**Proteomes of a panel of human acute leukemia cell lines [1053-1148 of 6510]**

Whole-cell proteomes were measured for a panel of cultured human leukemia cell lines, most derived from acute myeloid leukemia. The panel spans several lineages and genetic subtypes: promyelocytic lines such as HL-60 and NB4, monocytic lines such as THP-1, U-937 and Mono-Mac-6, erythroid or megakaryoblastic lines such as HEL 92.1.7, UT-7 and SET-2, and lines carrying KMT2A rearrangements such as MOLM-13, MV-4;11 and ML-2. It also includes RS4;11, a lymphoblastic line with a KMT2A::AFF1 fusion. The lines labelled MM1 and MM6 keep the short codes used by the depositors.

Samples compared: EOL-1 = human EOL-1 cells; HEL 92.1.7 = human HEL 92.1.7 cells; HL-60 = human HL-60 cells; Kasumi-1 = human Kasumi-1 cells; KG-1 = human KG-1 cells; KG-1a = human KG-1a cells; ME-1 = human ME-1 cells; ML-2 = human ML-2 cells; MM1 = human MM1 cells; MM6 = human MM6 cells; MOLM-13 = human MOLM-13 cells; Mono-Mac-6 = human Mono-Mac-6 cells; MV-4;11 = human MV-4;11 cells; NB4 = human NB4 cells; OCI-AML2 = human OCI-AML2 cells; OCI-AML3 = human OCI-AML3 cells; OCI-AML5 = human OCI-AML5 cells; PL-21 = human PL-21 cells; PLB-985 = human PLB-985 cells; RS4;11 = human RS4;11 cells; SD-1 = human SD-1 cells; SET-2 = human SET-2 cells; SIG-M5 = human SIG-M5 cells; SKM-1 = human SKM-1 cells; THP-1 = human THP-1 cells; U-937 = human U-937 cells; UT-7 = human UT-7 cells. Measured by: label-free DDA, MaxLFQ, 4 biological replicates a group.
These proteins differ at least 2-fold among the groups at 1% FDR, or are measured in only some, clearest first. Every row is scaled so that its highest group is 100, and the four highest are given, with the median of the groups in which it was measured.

symbol	protein_id	protein_name	levels
PLCB3	Q01970	1-phosphatidylinositol 4,5-bisphosphate phosphodiesterase beta-3	HEL 92.1.7 (100), Kasumi-1 (82), UT-7 (73), ME-1 (70), median of 27 (40)
SCPEP1	Q9HB40	Retinoid-inducible serine carboxypeptidase	MOLM-13 (100), MM1 (100), PL-21 (85), OCI-AML3 (74), median of 27 (42)
COX17	Q14061	Cytochrome c oxidase copper chaperone	SD-1 (100), MV-4;11 (70), MM1 (62), HEL 92.1.7 (61), median of 27 (49)
GK/GK3	P32189	Glycerol kinase	MV-4;11 (100), HL-60 (44), OCI-AML5 (39), OCI-AML2 (34), median of 27 (21)
FLAD1	Q8NFF5	FAD synthase	PL-21 (100), SKM-1 (75), SIG-M5 (70), UT-7 (62), median of 27 (41)
ACOT7	O00154	Cytosolic acyl coenzyme A thioester hydrolase	RS4;11 (100), U-937 (73), UT-7 (72), KG-1 (71), median of 27 (43)
NEK7	Q8TDX7	Serine/threonine-protein kinase Nek7	OCI-AML3 (100), OCI-AML2 (54), SKM-1 (45), KG-1 (41), median of 27 (22)
EIF4A2	Q14240	Eukaryotic initiation factor 4A-II	HL-60 (100), Kasumi-1 (87), HEL 92.1.7 (83), KG-1a (73), median of 27 (39)
ACOT8	O14734	Acyl-coenzyme A thioesterase 8	HL-60 (100), Mono-Mac-6 (63), ML-2 (62), MM1 (57), median of 27 (32)
LPCAT1	Q8NF37	Lysophosphatidylcholine acyltransferase 1	OCI-AML3 (100), ME-1 (81), THP-1 (74), RS4;11 (68), median of 27 (53)
AKR1A1	P14550	Aldo-keto reductase family 1 member A1	KG-1a (100), ME-1 (89), RS4;11 (78), KG-1 (61), median of 27 (30)
DECR2	Q9NUI1	Peroxisomal 2,4-dienoyl-CoA reductase [(3E)-enoyl-CoA-producing]	MV-4;11 (100), HL-60 (84), PLB-985 (72), KG-1 (62), median of 24 (30)
SPI1	P17947	Transcription factor PU.1	EOL-1 (100), SKM-1 (96), MOLM-13 (82), PL-21 (80), median of 25 (53)
PTEN	P60484	Phosphatidylinositol 3,4,5-trisphosphate 3-phosphatase and dual-specificity protein phosphatase PTEN	Kasumi-1 (100), MOLM-13 (55), MV-4;11 (54), MM6 (47), median of 25 (25)
RSU1	Q15404	Ras suppressor protein 1	HEL 92.1.7 (100), SET-2 (81), ME-1 (65), UT-7 (46), median of 27 (31)
PACSIN3	Q9UKS6	Protein kinase C and casein kinase substrate in neurons protein 3	U-937 (100), Kasumi-1 (51), SKM-1 (48), OCI-AML5 (42), median of 20 (20)
ARMC10	Q8N2F6	Armadillo repeat-containing protein 10	ME-1 (100), NB4 (54), HL-60 (48), MM1 (46), median of 27 (31)
GPX4	P36969	Phospholipid hydroperoxide glutathione peroxidase GPX4	U-937 (100), MM1 (75), ME-1 (71), MM6 (69), median of 27 (36)
FMNL1	O95466	Formin-like protein 1	SKM-1 (100), PL-21 (75), EOL-1 (66), OCI-AML5 (65), median of 27 (41)
GRPEL1	Q9HAV7	GrpE protein homolog 1, mitochondrial	HL-60 (100), SKM-1 (66), OCI-AML2 (62), PLB-985 (53), median of 27 (36)
CEP43	O95684	Centrosomal protein 43	MM6 (100), NB4 (98), Mono-Mac-6 (96), OCI-AML2 (72), median of 27 (41)
BCAP31	P51572	B-cell receptor-associated protein 31	HL-60 (100), ME-1 (54), SIG-M5 (53), SET-2 (51), median of 27 (37)
ME2	P23368	NAD-dependent malic enzyme, mitochondrial	HL-60 (100), ME-1 (45), MM1 (41), Kasumi-1 (39), median of 27 (31)
CPOX	P36551	Oxygen-dependent coproporphyrinogen-III oxidase, mitochondrial	HEL 92.1.7 (100), SET-2 (80), SD-1 (46), OCI-AML5 (43), median of 27 (22)
ACAT1	P24752	Acetyl-CoA acetyltransferase, mitochondrial	ME-1 (100), HL-60 (48), Kasumi-1 (44), OCI-AML2 (39), median of 27 (27)
IFT27	Q9BW83	Intraflagellar transport protein 27 homolog	SKM-1 (100), ML-2 (82), OCI-AML3 (73), MV-4;11 (72), median of 24 (43)
CLCC1	Q96S66	Chloride channel CLIC-like protein 1	HL-60 (100), KG-1a (78), SET-2 (70), ME-1 (70), median of 27 (31)
SLC17A5	Q9NRA2	Sialin	PL-21 (100), Mono-Mac-6 (99), MM1 (96), THP-1 (67), median of 19 (22)
NDUFAF2	Q8N183	NADH dehydrogenase [ubiquinone] 1 alpha subcomplex assembly factor 2	ME-1 (100), KG-1 (50), SIG-M5 (43), SKM-1 (43), median of 27 (29)
SLC4A7	Q9Y6M7	Sodium bicarbonate cotransporter 3	RS4;11 (100), MM6 (55), HEL 92.1.7 (52), HL-60 (48), median of 23 (28)
LTA4H	P09960	Leukotriene A-4 hydrolase	ME-1 (100), OCI-AML3 (83), OCI-AML2 (74), ML-2 (70), median of 27 (38)
UBR1	Q8IWV7	E3 ubiquitin-protein ligase UBR1	HEL 92.1.7 (100), MM6 (59), SET-2 (59), UT-7 (57), median of 27 (37)
APMAP	Q9HDC9	Adipocyte plasma membrane-associated protein	U-937 (100), HL-60 (89), ME-1 (83), PLB-985 (56), median of 27 (31)
SYNE2	Q8WXH0	Nesprin-2	ME-1 (100), SD-1 (25), RS4;11 (16), U-937 (8), median of 27 (3)
EI24	O14681	Etoposide-induced protein 2.4 homolog	HEL 92.1.7 (100), MM1 (54), MM6 (46), Mono-Mac-6 (44), median of 26 (29)
SCARB2	Q14108	Lysosome membrane protein 2	EOL-1 (100), THP-1 (95), Mono-Mac-6 (67), MM6 (64), median of 26 (43)
LONP1	P36776	Lon protease homolog, mitochondrial	HL-60 (100), MV-4;11 (48), UT-7 (40), PLB-985 (39), median of 27 (31)
PCBD1	P61457	Pterin-4-alpha-carbinolamine dehydratase	MM1 (100), RS4;11 (95), Mono-Mac-6 (51), SD-1 (49), median of 26 (23)
PRDX1	Q06830	Peroxiredoxin-1	KG-1a (100), RS4;11 (80), ME-1 (58), SD-1 (51), median of 27 (30)
NMRAL1	Q9HBL8	NmrA-like family domain-containing protein 1	SD-1 (100), Kasumi-1 (97), MV-4;11 (85), HL-60 (82), median of 27 (56)
GFPT1	Q06210	Glutamine--fructose-6-phosphate aminotransferase [isomerizing] 1	SD-1 (100), HEL 92.1.7 (44), UT-7 (43), RS4;11 (40), median of 27 (22)
CHEK1	O14757	Serine/threonine-protein kinase Chk1	KG-1a (100), HEL 92.1.7 (72), KG-1 (70), PLB-985 (59), median of 27 (35)
F11R	Q9Y624	Junctional adhesion molecule A	PL-21 (100), Kasumi-1 (92), HL-60 (84), SKM-1 (71), median of 27 (47)
SUCLA2	Q9P2R7	Succinate--CoA ligase [ADP-forming] subunit beta, mitochondrial	HL-60 (100), PLB-985 (56), ML-2 (54), NB4 (45), median of 27 (32)
PPP2R5C	Q13362	Serine/threonine-protein phosphatase 2A 56 kDa regulatory subunit gamma isoform	RS4;11 (100), MM6 (32), Mono-Mac-6 (28), UT-7 (24), median of 27 (17)
ATXN2	Q99700	Ataxin-2	UT-7 (100), HEL 92.1.7 (85), SET-2 (70), NB4 (62), median of 27 (45)
PSMB5	P28074	Proteasome subunit beta type-5	UT-7 (100), Kasumi-1 (92), HEL 92.1.7 (79), SIG-M5 (77), median of 27 (40)
NDUFA7	O95182	NADH dehydrogenase [ubiquinone] 1 alpha subcomplex subunit 7	MOLM-13 (100), HL-60 (100), OCI-AML3 (77), MV-4;11 (76), median of 27 (44)
PLBD2	Q8NHP8	Putative phospholipase B-like 2	MM1 (100), NB4 (76), SIG-M5 (69), OCI-AML5 (63), median of 27 (41)
BCKDHB	P21953	2-oxoisovalerate dehydrogenase subunit beta, mitochondrial	Kasumi-1 (100), MOLM-13 (95), HL-60 (91), ME-1 (82), median of 27 (59)
PTER	Q96BW5	N-acetyltaurine hydrolase	RS4;11 (100), HEL 92.1.7 (99), MOLM-13 (94), MM1 (91), median of 26 (36)
SIRT2	Q8IXJ6	NAD-dependent protein deacetylase sirtuin-2	UT-7 (100), U-937 (99), RS4;11 (86), MV-4;11 (79), median of 26 (36)
LRCH4	O75427	Leucine-rich repeat and calponin homology domain-containing protein 4	MOLM-13 (100), RS4;11 (93), ML-2 (93), Mono-Mac-6 (93), median of 27 (67)
IRF4	Q15306	Interferon regulatory factor 4	SD-1 (100), RS4;11 (8), MV-4;11 (1)
OGA	O60502	Protein O-GlcNAcase	RS4;11 (100), SD-1 (76), HEL 92.1.7 (76), SET-2 (74), median of 27 (37)
COLGALT1	Q8NBJ5	Procollagen galactosyltransferase 1	HL-60 (100), U-937 (85), MOLM-13 (78), MV-4;11 (65), median of 27 (34)
CEP131	Q9UPN4	Centrosomal protein of 131 kDa	Mono-Mac-6 (100), MM6 (96), Kasumi-1 (82), PLB-985 (49), median of 26 (25)
NSUN5	Q96P11	28S rRNA (cytosine-C(5))-methyltransferase	NB4 (100), PLB-985 (80), RS4;11 (80), U-937 (72), median of 27 (48)
ASF1A	Q9Y294	Histone chaperone ASF1A	UT-7 (100), SET-2 (55), ME-1 (54), KG-1a (51), median of 27 (38)
ERP29	P30040	Endoplasmic reticulum resident protein 29	ML-2 (100), HL-60 (93), NB4 (73), THP-1 (71), median of 27 (33)
SLC16A1	P53985	Monocarboxylate transporter 1	HL-60 (100), Kasumi-1 (53), PLB-985 (51), KG-1 (51), median of 27 (28)
ISOC2	Q96AB3	Isochorismatase domain-containing protein 2	ML-2 (100), HL-60 (89), MV-4;11 (88), UT-7 (83), median of 27 (51)
MAPKAPK3	Q16644	MAP kinase-activated protein kinase 3	KG-1a (100), SKM-1 (66), PL-21 (62), U-937 (62), median of 27 (38)
ELP1	O95163	Elongator complex protein 1	HL-60 (100), EOL-1 (79), OCI-AML5 (75), PLB-985 (72), median of 27 (58)
MVK	Q03426	Mevalonate kinase	MOLM-13 (100), ML-2 (98), SD-1 (87), RS4;11 (80), median of 27 (40)
OGFRL1	Q5TC84	Opioid growth factor receptor-like protein 1	OCI-AML3 (100), OCI-AML2 (10), SKM-1 (10), MM6 (6), median of 15 (3)
RBM3	P98179	RNA-binding protein 3	RS4;11 (100), PL-21 (73), EOL-1 (72), MM6 (70), median of 27 (53)
TTC17	Q96AE7	Tetratricopeptide repeat protein 17	UT-7 (100), Mono-Mac-6 (72), MM6 (72), HL-60 (72), median of 26 (29)
EIF4EBP1	Q13541	Eukaryotic translation initiation factor 4E-binding protein 1	ME-1 (100), U-937 (89), MV-4;11 (86), KG-1 (75), median of 23 (47)
IDH3G	P51553	Isocitrate dehydrogenase [NAD] subunit gamma, mitochondrial	HL-60 (100), ML-2 (70), SD-1 (69), SKM-1 (68), median of 27 (51)
UBXN6	Q9BZV1	UBX domain-containing protein 6	UT-7 (100), MV-4;11 (38), MOLM-13 (37), KG-1a (34), median of 27 (21)
RRP1B	Q14684	Ribosomal RNA processing protein 1 homolog B	SET-2 (100), UT-7 (96), KG-1 (61), Kasumi-1 (61), median of 27 (39)
SPARC	P09486	SPARC	ME-1 (100), SD-1 (43), SKM-1 (40), THP-1 (38), median of 9 (19)
IKZF2	Q9UKS7	Zinc finger protein Helios	RS4;11 (100), KG-1 (39), SD-1 (25), EOL-1 (18), median of 9 (7)
CRTAP	O75718	Cartilage-associated protein	THP-1 (100), U-937 (68), MM6 (49), Mono-Mac-6 (42), median of 27 (21)
GSTM2	P28161	Glutathione S-transferase Mu 2	SET-2 (100), ME-1 (91), RS4;11 (45), NB4 (30), median of 13 (23)
TBC1D9B	Q66K14	TBC1 domain family member 9B	OCI-AML5 (100), ME-1 (96), MM1 (85), ML-2 (84), median of 27 (56)
PPP6R2	O75170	Serine/threonine-protein phosphatase 6 regulatory subunit 2	SKM-1 (100), MM1 (99), OCI-AML5 (85), Kasumi-1 (79), median of 27 (59)
WNK1	Q9H4A3	Serine/threonine-protein kinase WNK1	MOLM-13 (100), HEL 92.1.7 (89), MM6 (82), Mono-Mac-6 (74), median of 27 (53)
TGFB1	P01137	Transforming growth factor beta-1 proprotein	MV-4;11 (100), SET-2 (52), MOLM-13 (50), U-937 (49), median of 25 (25)
INPP4B	O15327	Inositol polyphosphate 4-phosphatase type II	KG-1a (100), OCI-AML3 (27), SKM-1 (8), MM1 (5), median of 12 (3)
ZFP36L2	P47974	mRNA decay activator protein ZFP36L2	U-937 (100), OCI-AML3 (89), KG-1a (48), SKM-1 (48), median of 27 (33)
TMX3	Q96JJ7	Protein disulfide-isomerase TMX3	HL-60 (100), ME-1 (59), MV-4;11 (29), PLB-985 (29), median of 27 (25)
P4HA1	P13674	Prolyl 4-hydroxylase subunit alpha-1	HL-60 (100), THP-1 (87), Kasumi-1 (78), MOLM-13 (67), median of 27 (32)
CRYZ	Q08257	Quinone oxidoreductase	HL-60 (100), SD-1 (76), RS4;11 (69), KG-1 (61), median of 27 (36)
TBC1D1	Q86TI0	TBC1 domain family member 1	SKM-1 (100), PL-21 (46), OCI-AML2 (40), OCI-AML5 (32), median of 23 (14)
ZNF385A	Q96PM9	Zinc finger protein 385A	UT-7 (100), HEL 92.1.7 (85), THP-1 (45), SET-2 (37), median of 15 (11)
SCAF11	Q99590	Protein SCAF11	THP-1 (100), PL-21 (40), OCI-AML2 (38), SIG-M5 (38), median of 27 (28)
SH3GL1	Q99961	Endophilin-A2	UT-7 (100), KG-1a (36), OCI-AML5 (35), U-937 (34), median of 27 (23)
NCAM2	O15394	Neural cell adhesion molecule 2	MM1 (100), MOLM-13 (6), KG-1a (<1), ML-2 (<1), median of 6 (<1)
ARHGAP9	Q9BRR9	Rho GTPase-activating protein 9	SKM-1 (100), OCI-AML2 (71), ML-2 (64), THP-1 (62), median of 26 (30)
HTRA2	O43464	Serine protease HTRA2, mitochondrial	HEL 92.1.7 (100), UT-7 (61), ME-1 (50), SET-2 (47), median of 27 (30)
TOMM5	Q8N4H5	Mitochondrial import receptor subunit TOM5 homolog	HL-60 (100), PLB-985 (57), Kasumi-1 (54), KG-1a (48), median of 27 (36)
COA4	Q9NYJ1	Cytochrome c oxidase assembly factor 4 homolog, mitochondrial	ME-1 (100), MV-4;11 (71), Kasumi-1 (69), OCI-AML2 (66), median of 27 (39)
SELENOH	Q8IZQ5	Selenoprotein H	KG-1a (100), U-937 (97), MM6 (86), MM1 (85), median of 26 (31)
NPC1	O15118	NPC intracellular cholesterol transporter 1	OCI-AML5 (100), HL-60 (76), U-937 (61), MM6 (54), median of 26 (24)